## Protein levels across terminal ileum, proximal colon and distal colon biopsies from children

Mucosal biopsies were taken from the terminal ileum, proximal colon and distal colon of treatment-naïve children examined for ulcerative colitis. Biopsies from children with and without the disease are pooled here, so the comparison is between gut regions. Ulcerative colitis inflames the colon and usually spares the ileum, so some colonic samples come from inflamed mucosa.

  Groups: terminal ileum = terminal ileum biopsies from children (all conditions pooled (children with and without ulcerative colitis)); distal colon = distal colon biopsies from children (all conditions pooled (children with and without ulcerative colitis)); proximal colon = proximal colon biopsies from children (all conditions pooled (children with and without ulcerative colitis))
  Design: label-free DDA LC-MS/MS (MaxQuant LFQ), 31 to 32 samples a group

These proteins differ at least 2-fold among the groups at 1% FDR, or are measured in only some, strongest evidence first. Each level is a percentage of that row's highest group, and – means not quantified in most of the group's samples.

  TKFC Triokinase/FMN cyclase: terminal ileum = 100, distal colon = <1, proximal colon = <1
  FABP2 Fatty acid-binding protein, intestinal: terminal ileum = 100, distal colon = <1, proximal colon = <1
  ALDOB Fructose-bisphosphate aldolase B: terminal ileum = 100, distal colon = <1, proximal colon = <1
  ANPEP Aminopeptidase N: terminal ileum = 100, distal colon = <1, proximal colon = 2
  PEPD Xaa-Pro dipeptidase: terminal ileum = 100, distal colon = 3, proximal colon = 3
  FBP1 Fructose-1,6-bisphosphatase 1: terminal ileum = 100, distal colon = 3, proximal colon = 3
  CA2 Carbonic anhydrase 2: terminal ileum = 3, distal colon = 40, proximal colon = 100
  DPP4 Dipeptidyl peptidase 4: terminal ileum = 100, distal colon = –, proximal colon = 2
  MYO1A Unconventional myosin-Ia: terminal ileum = 100, distal colon = 3, proximal colon = 7
  NHERF1 Na(+)/H(+) exchange regulatory cofactor NHE-RF1: terminal ileum = 100, distal colon = 9, proximal colon = 10
  PCK2 Phosphoenolpyruvate carboxykinase [GTP], mitochondrial: terminal ileum = 100, distal colon = 8, proximal colon = 9
  CBR1 Carbonyl reductase [NADPH] 1: terminal ileum = 100, distal colon = 14, proximal colon = 16
  SCIN Scinderin: terminal ileum = 100, distal colon = –, proximal colon = 3
  PTGR1 Prostaglandin reductase 1: terminal ileum = 100, distal colon = –, proximal colon = 8
  ACY1 Aminoacylase-1: terminal ileum = 100, distal colon = –, proximal colon = 9
  HEBP1 Heme-binding protein 1: terminal ileum = 100, distal colon = 9, proximal colon = 9
  ACSL5 Long-chain-fatty-acid--CoA ligase 5: terminal ileum = 100, distal colon = 11, proximal colon = 12
  APOA4 Apolipoprotein A-IV: terminal ileum = 100, distal colon = 6, proximal colon = 9
  AKR1C3 Aldo-keto reductase family 1 member C3: terminal ileum = 100, distal colon = 10, proximal colon = 15
  DDC Aromatic-L-amino-acid decarboxylase: terminal ileum = 100, distal colon = –, proximal colon = 7
  MAOB Amine oxidase [flavin-containing] B: terminal ileum = 100, distal colon = 14, proximal colon = 15
  CRIP1 Cysteine-rich protein 1: terminal ileum = 100, distal colon = 19, proximal colon = 12
  AKR1B10 Aldo-keto reductase family 1 member B10: terminal ileum = 100, distal colon = 7, proximal colon = 12
  MAOA Amine oxidase [flavin-containing] A: terminal ileum = 100, distal colon = 12, proximal colon = 20
  SULT1A1/SULT1A2 Sulfotransferase 1A1: terminal ileum = 100, distal colon = 13, proximal colon = 22
  CNDP2 Cytosolic non-specific dipeptidase: terminal ileum = 100, distal colon = 31, proximal colon = 31
  PLS1 Plastin-1: terminal ileum = 100, distal colon = 24, proximal colon = 22
  VIL1 Villin-1: terminal ileum = 100, distal colon = 21, proximal colon = 23
  CRYZ Quinone oxidoreductase: terminal ileum = 100, distal colon = 28, proximal colon = 26
  AOC1 Diamine oxidase [copper-containing]: terminal ileum = 100, distal colon = 21, proximal colon = 26
  CRAT Carnitine O-acetyltransferase: terminal ileum = 100, distal colon = 24, proximal colon = 25
  POSTN Periostin: terminal ileum = 16, distal colon = 64, proximal colon = 100
  IGHA1 Immunoglobulin heavy constant alpha 1: terminal ileum = 22, distal colon = 90, proximal colon = 100
  ETFDH Electron transfer flavoprotein-ubiquinone oxidoreductase, mitochondrial: terminal ileum = 100, distal colon = 17, proximal colon = 23
  LMO7 LIM domain only protein 7: terminal ileum = 100, distal colon = 25, proximal colon = 24
  EZR Ezrin: terminal ileum = 100, distal colon = 41, proximal colon = 40
  GLS Glutaminase kidney isoform, mitochondrial: terminal ileum = 100, distal colon = 32, proximal colon = 33
  ANXA4 Annexin A4: terminal ileum = 100, distal colon = 36, proximal colon = 34
  PIGR Polymeric immunoglobulin receptor: terminal ileum = 23, distal colon = 89, proximal colon = 100
  HADHB Trifunctional enzyme subunit beta, mitochondrial: terminal ileum = 100, distal colon = 32, proximal colon = 37
  MYO7B Unconventional myosin-VIIb: terminal ileum = 100, distal colon = 23, proximal colon = 24
  MTARC2 Mitochondrial amidoxime reducing component 2: terminal ileum = 100, distal colon = –, proximal colon = 26
  GNA11 Guanine nucleotide-binding protein subunit alpha-11: terminal ileum = 100, distal colon = 31, proximal colon = 35
  TXNDC5 Thioredoxin domain-containing protein 5: terminal ileum = 25, distal colon = 100, proximal colon = 82
  CES2 Cocaine esterase: terminal ileum = 100, distal colon = 12, proximal colon = 14
  HSD17B2 17-beta-hydroxysteroid dehydrogenase type 2: terminal ileum = 100, distal colon = 15, proximal colon = 29
  ALDH1A1 Aldehyde dehydrogenase 1A1: terminal ileum = 100, distal colon = 15, proximal colon = 34
  DHRS11 Dehydrogenase/reductase SDR family member 11: terminal ileum = 100, distal colon = 20, proximal colon = 22
  EPS8L2 Epidermal growth factor receptor kinase substrate 8-like protein 2: terminal ileum = 100, distal colon = 26, proximal colon = 25
  JCHAIN Immunoglobulin J chain: terminal ileum = 29, distal colon = 92, proximal colon = 100
  PC Pyruvate carboxylase, mitochondrial: terminal ileum = 100, distal colon = 23, proximal colon = 27
  MPO Myeloperoxidase: terminal ileum = 2, distal colon = 100, proximal colon = 47
  BDH2 Dehydrogenase/reductase SDR family member 6: terminal ileum = 100, distal colon = 25, proximal colon = 41
  HADHA Trifunctional enzyme subunit alpha, mitochondrial: terminal ileum = 100, distal colon = 37, proximal colon = 44
  NDRG1 Protein NDRG1: terminal ileum = 100, distal colon = 24, proximal colon = 42
  SLC25A20 Mitochondrial carnitine/acylcarnitine carrier protein: terminal ileum = 100, distal colon = 31, proximal colon = 32
  MT1G Metallothionein-1G: terminal ileum = 100, distal colon = 17, proximal colon = 24
  CMBL Carboxymethylenebutenolidase homolog: terminal ileum = 100, distal colon = 14, proximal colon = 25
  CRYL1 Lambda-crystallin homolog: terminal ileum = 100, distal colon = 24, proximal colon = 35
  FABP1 Fatty acid-binding protein, liver: terminal ileum = 100, distal colon = 9, proximal colon = 29
  PEBP1 Phosphatidylethanolamine-binding protein 1: terminal ileum = 100, distal colon = 34, proximal colon = 47
  FASN Fatty acid synthase: terminal ileum = 29, distal colon = 100, proximal colon = 77
  DHRS4 Dehydrogenase/reductase SDR family member 4: terminal ileum = 100, distal colon = 32, proximal colon = 35
  HMGCS2 Hydroxymethylglutaryl-CoA synthase, mitochondrial: terminal ileum = 5, distal colon = 98, proximal colon = 100
  HK2 Hexokinase-2: terminal ileum = 31, distal colon = 100, proximal colon = 68
  ACO2 Aconitate hydratase, mitochondrial: terminal ileum = 100, distal colon = 40, proximal colon = 47
  LTF Lactotransferrin: terminal ileum = 2, distal colon = 100, proximal colon = 63
  CKAP4 Cytoskeleton-associated protein 4: terminal ileum = 43, distal colon = 100, proximal colon = 91
  SQOR Sulfide:quinone oxidoreductase, mitochondrial: terminal ileum = 46, distal colon = 86, proximal colon = 100
  BPNT1 3'(2'),5'-bisphosphate nucleotidase 1: terminal ileum = 100, distal colon = 34, proximal colon = 44
  HDLBP Vigilin: terminal ileum = 39, distal colon = 100, proximal colon = 77
  IGLC3/IGLC2 Immunoglobulin lambda constant 3: terminal ileum = 37, distal colon = 100, proximal colon = 85
  SCP2 Sterol carrier protein 2: terminal ileum = 100, distal colon = 41, proximal colon = 45
  XPNPEP1 Xaa-Pro aminopeptidase 1: terminal ileum = 100, distal colon = 47, proximal colon = 44
  ACOX1 Peroxisomal acyl-coenzyme A oxidase 1: terminal ileum = 100, distal colon = 27, proximal colon = 41
  ACADS Short-chain specific acyl-CoA dehydrogenase, mitochondrial: terminal ileum = 100, distal colon = 24, proximal colon = 54
  SUCLA2 Succinate--CoA ligase [ADP-forming] subunit beta, mitochondrial: terminal ileum = 100, distal colon = 44, proximal colon = 48
  HADH Hydroxyacyl-coenzyme A dehydrogenase, mitochondrial: terminal ileum = 100, distal colon = 37, proximal colon = 49
  LGALS9 Galectin-9: terminal ileum = 47, distal colon = 93, proximal colon = 100
  DEFA3 Neutrophil defensin 3: terminal ileum = 3, distal colon = 100, proximal colon = 25
  SEC23B Protein transport protein Sec23B: terminal ileum = 41, distal colon = 100, proximal colon = 79
  ABCD3 ATP-binding cassette sub-family D member 3: terminal ileum = 100, distal colon = 42, proximal colon = 54
  OCIAD2 OCIA domain-containing protein 2: terminal ileum = 100, distal colon = 44, proximal colon = 56
  IGHA2 Immunoglobulin heavy constant alpha 2 (A2m marker): terminal ileum = 21, distal colon = 74, proximal colon = 100
  GLUD1/GLUD2 Glutamate dehydrogenase 1, mitochondrial: terminal ileum = 100, distal colon = 45, proximal colon = 46
  FAM3C Protein FAM3C: terminal ileum = 100, distal colon = 48, proximal colon = 44
  EPHX2 Bifunctional epoxide hydrolase 2: terminal ileum = 100, distal colon = –, proximal colon = 24
  MYO6 Unconventional myosin-VI: terminal ileum = 100, distal colon = 46, proximal colon = 48
  S100A8 Protein S100-A8: terminal ileum = 9, distal colon = 100, proximal colon = 37
  HSD17B11 Estradiol 17-beta-dehydrogenase 11: terminal ileum = 100, distal colon = 26, proximal colon = 35
  SULT1B1 Sulfotransferase 1B1: terminal ileum = 100, distal colon = 27, proximal colon = 30
  KRT19 Keratin, type I cytoskeletal 19: terminal ileum = 100, distal colon = 59, proximal colon = 41
  MYH14 Myosin-14: terminal ileum = 100, distal colon = 44, proximal colon = 48
  PDIA4 Protein disulfide-isomerase A4: terminal ileum = 49, distal colon = 100, proximal colon = 84
  IGHV3-7/IGHV3-21/IGHV3-48/… Immunoglobulin heavy variable 3-7: terminal ileum = 33, distal colon = 100, proximal colon = 83
  AKR1A1 Aldo-keto reductase family 1 member A1: terminal ileum = 100, distal colon = 48, proximal colon = 46
  TMT1B Thiol S-methyltransferase TMT1B: terminal ileum = 100, distal colon = –, proximal colon = 38
  MPST 3-mercaptopyruvate sulfurtransferase: terminal ileum = 100, distal colon = 38, proximal colon = 52
  HSP90B1 Endoplasmin: terminal ileum = 41, distal colon = 100, proximal colon = 72
  LDHB L-lactate dehydrogenase B chain: terminal ileum = 37, distal colon = 100, proximal colon = 85
  ACAA2 3-ketoacyl-CoA thiolase, mitochondrial: terminal ileum = 100, distal colon = 43, proximal colon = 49
  MUC13 Mucin-13: terminal ileum = 100, distal colon = 36, proximal colon = –
  AGR3 Anterior gradient protein 3: terminal ileum = 100, distal colon = 42, proximal colon = 40
  APOB Apolipoprotein B-100: terminal ileum = 100, distal colon = 42, proximal colon = –
  PGRMC1 Membrane-associated progesterone receptor component 1: terminal ileum = 100, distal colon = 49, proximal colon = 55
  FAM3D Protein FAM3D: terminal ileum = 36, distal colon = 100, proximal colon = 76
  CLCA1 Calcium-activated chloride channel regulator 1: terminal ileum = 100, distal colon = 26, proximal colon = 29
  SND1 Staphylococcal nuclease domain-containing protein 1: terminal ileum = 48, distal colon = 100, proximal colon = 82
  ACO1 Cytoplasmic aconitate hydratase: terminal ileum = 100, distal colon = 48, proximal colon = 57
  POR NADPH--cytochrome P450 reductase: terminal ileum = 100, distal colon = 45, proximal colon = 45
  KRT20 Keratin, type I cytoskeletal 20: terminal ileum = 100, distal colon = 36, proximal colon = 51
  SFXN1 Sideroflexin-1: terminal ileum = 100, distal colon = 46, proximal colon = 46
  TTC38 Tetratricopeptide repeat protein 38: terminal ileum = 100, distal colon = 33, proximal colon = 53
  DDAH1 N(G),N(G)-dimethylarginine dimethylaminohydrolase 1: terminal ileum = 100, distal colon = 36, proximal colon = 55
  COL14A1 Collagen alpha-1(XIV) chain: terminal ileum = 36, distal colon = 100, proximal colon = 87
  ATP1A1 Sodium/potassium-transporting ATPase subunit alpha-1: terminal ileum = 100, distal colon = 48, proximal colon = 54
  MUC2 Mucin-2: terminal ileum = 100, distal colon = 44, proximal colon = 32
  ALDOC Fructose-bisphosphate aldolase C: terminal ileum = 100, distal colon = 36, proximal colon = 41
  SHMT1 Serine hydroxymethyltransferase, cytosolic: terminal ileum = 100, distal colon = 45, proximal colon = 52
  LRRC59 Leucine-rich repeat-containing protein 59: terminal ileum = 48, distal colon = 100, proximal colon = 84
  IGKC Immunoglobulin kappa constant: terminal ileum = 36, distal colon = 100, proximal colon = 95
  SPCS2 Signal peptidase complex subunit 2: terminal ileum = 41, distal colon = 100, proximal colon = 79
  SUCLG1 Succinate--CoA ligase [ADP/GDP-forming] subunit alpha, mitochondrial: terminal ileum = 100, distal colon = 43, proximal colon = 56
  MANF Mesencephalic astrocyte-derived neurotrophic factor: terminal ileum = 42, distal colon = 100, proximal colon = 85
  RRBP1 Ribosome-binding protein 1: terminal ileum = 50, distal colon = 100, proximal colon = 82
  ATP1B1 Sodium/potassium-transporting ATPase subunit beta-1: terminal ileum = 100, distal colon = 45, proximal colon = 49
  MISP Mitotic interactor and substrate of PLK1: terminal ileum = 100, distal colon = 50, proximal colon = 52
  SUCLG2 Succinate--CoA ligase [GDP-forming] subunit beta, mitochondrial: terminal ileum = 100, distal colon = 44, proximal colon = 61
  CTSB Cathepsin B: terminal ileum = 49, distal colon = 100, proximal colon = 91
  ALDH6A1 Methylmalonate-semialdehyde/malonate-semialdehyde dehydrogenase [acylating], mitochondrial: terminal ileum = 100, distal colon = 48, proximal colon = 63
  IGLL5/IGLC1 Immunoglobulin lambda-like polypeptide 5: terminal ileum = 47, distal colon = 100, proximal colon = 96
  SPCS3 Signal peptidase complex subunit 3: terminal ileum = 50, distal colon = 100, proximal colon = 91
  APOBR Apolipoprotein B receptor: terminal ileum = 50, distal colon = 100, proximal colon = 83
  IGHV3-15 Immunoglobulin heavy variable 3-15: terminal ileum = 37, distal colon = 100, proximal colon = 77
  TFRC Transferrin receptor protein 1: terminal ileum = 39, distal colon = 100, proximal colon = 72
  SDHB Succinate dehydrogenase [ubiquinone] iron-sulfur subunit, mitochondrial: terminal ileum = 100, distal colon = 50, proximal colon = 61
  CALU Calumenin: terminal ileum = 36, distal colon = 100, proximal colon = 42
  TMED9 Transmembrane emp24 domain-containing protein 9: terminal ileum = 40, distal colon = 100, proximal colon = 84
  ANXA3 Annexin A3: terminal ileum = 29, distal colon = 100, proximal colon = 59
  GPD1L Glycerol-3-phosphate dehydrogenase 1-like protein: terminal ileum = 100, distal colon = 34, proximal colon = 63
  SSR1 Translocon-associated protein subunit alpha: terminal ileum = 48, distal colon = 100, proximal colon = 80
  RPL21 Large ribosomal subunit protein eL21: terminal ileum = 47, distal colon = 100, proximal colon = 82
  NOLC1 Nucleolar and coiled-body phosphoprotein 1: terminal ileum = 50, distal colon = 91, proximal colon = 100
  PAPSS2 Bifunctional 3'-phosphoadenosine 5'-phosphosulfate synthase 2: terminal ileum = 100, distal colon = 49, proximal colon = 67
  ADH1C Alcohol dehydrogenase 1C: terminal ileum = 51, distal colon = 29, proximal colon = 100
  PLD3 5'-3' exonuclease PLD3: terminal ileum = 49, distal colon = 97, proximal colon = 100
  TNC Tenascin: terminal ileum = 100, distal colon = 63, proximal colon = 31
  IGHG1 Immunoglobulin heavy constant gamma 1: terminal ileum = 48, distal colon = 100, proximal colon = 78
  SERPINB6 Serpin B6: terminal ileum = 100, distal colon = 61, proximal colon = 49
  UGDH UDP-glucose 6-dehydrogenase: terminal ileum = 49, distal colon = 58, proximal colon = 100
  SEC61A1/SEC61A2 Protein transport protein Sec61 subunit alpha isoform 1: terminal ileum = 50, distal colon = 100, proximal colon = 77
  OLFM4 Olfactomedin-4: terminal ileum = 43, distal colon = 44, proximal colon = 100
  CPT2 Carnitine O-palmitoyltransferase 2, mitochondrial: terminal ileum = 100, distal colon = 45, proximal colon = 60
  GSTM3 Glutathione S-transferase Mu 3: terminal ileum = 100, distal colon = 48, proximal colon = 62
  SRPRB Signal recognition particle receptor subunit beta: terminal ileum = 47, distal colon = 100, proximal colon = 65
  CDH17 Cadherin-17: terminal ileum = 100, distal colon = 46, proximal colon = 59
  FCGBP IgGFc-binding protein: terminal ileum = 100, distal colon = 42, proximal colon = 50
  RNASE3 Eosinophil cationic protein: terminal ileum = 50, distal colon = 84, proximal colon = 100
  FAHD1 Oxaloacetate tautomerase FAHD1, mitochondrial: terminal ileum = 100, distal colon = 49, proximal colon = 53
  WARS1 Tryptophan--tRNA ligase, cytoplasmic: terminal ileum = 45, distal colon = 100, proximal colon = 79

Proteins of small-intestinal absorptive enterocytes are highest in the terminal ileum, including the lipid carriers FABP2 and APOA4, the fructose-metabolising enzymes ALDOB and TKFC, and the brush-border components ANPEP, DPP4, MYO1A and villin. Carbonic anhydrase 2, typical of colonic epithelium, peaks in the proximal colon and is lowest in the ileum. Because diseased and healthy biopsies are combined, inflammation may add to regional differences between the colonic sites.